Cationic metabolites across immobilized and control gastrocnemius of wild-type and muscle FoxO1,3,4 knockout mice

The right hindlimb of 4-month-old male mice was immobilized for 11 days with a glued plastic tube, a model of disuse muscle atrophy. Gastrocnemius muscle was compared with that of non-immobilized mice, in both floxed wild-type animals and animals lacking FoxO1, FoxO3 and FoxO4 in skeletal muscle. FoxO transcription factors drive atrophy programs, and their combined loss protects against immobilization-induced wasting. Polar metabolites were measured by capillary electrophoresis time-of-flight mass spectrometry in positive ion mode.

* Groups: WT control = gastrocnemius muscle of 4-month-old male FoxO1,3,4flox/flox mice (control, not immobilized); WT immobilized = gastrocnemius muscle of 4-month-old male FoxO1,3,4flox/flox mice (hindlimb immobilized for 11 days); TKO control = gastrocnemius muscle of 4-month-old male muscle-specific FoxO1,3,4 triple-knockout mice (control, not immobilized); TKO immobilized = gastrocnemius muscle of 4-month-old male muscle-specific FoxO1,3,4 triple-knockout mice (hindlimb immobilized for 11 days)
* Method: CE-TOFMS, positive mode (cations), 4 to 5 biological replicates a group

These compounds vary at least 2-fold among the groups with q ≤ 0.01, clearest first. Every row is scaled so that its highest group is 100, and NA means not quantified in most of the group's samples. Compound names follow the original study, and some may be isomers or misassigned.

beta-Alanine: WT control = 72, WT immobilized = 100, TKO control = 23, TKO immobilized = 21; Carboxymethyllysine: WT control = 34, WT immobilized = 36, TKO control = 91, TKO immobilized = 100; Carnosine: WT control = 100, WT immobilized = 100, TKO control = 43, TKO immobilized = 46; Hydroxyproline: WT control = 97, WT immobilized = 32, TKO control = 100, TKO immobilized = 34; Glycerophosphocholine: WT control = 34, WT immobilized = 73, TKO control = 52, TKO immobilized = 100; 1-Pyrroline-5-carboxylic acid: WT control = 66, WT immobilized = 35, TKO control = 100, TKO immobilized = 64; SDMA: WT control = 44, WT immobilized = 37, TKO control = 100, TKO immobilized = 71; 3-Hydroxyisovalerylcarnitine: WT control = 59, WT immobilized = 100, TKO control = 44, TKO immobilized = 70; N-Acetylcarnosine: WT control = 73, WT immobilized = 100, TKO control = 42, TKO immobilized = 66; 1-Methylnicotinamide: WT control = 39, WT immobilized = 100, TKO control = 50, TKO immobilized = 93; CAR 4:0: WT control = 81, WT immobilized = 36, TKO control = 100, TKO immobilized = 42; N-Acetylserine: WT control = 49, WT immobilized = 100, TKO control = 47, TKO immobilized = 51.

Beta-alanine and its dipeptide carnosine are lower in knockout muscle than in wild-type muscle, whether or not the limb was immobilized. Hydroxyproline, a marker of collagen, falls to about a third after immobilization in both genotypes. Glycerophosphocholine, a phospholipid breakdown product, rises with immobilization in both genotypes.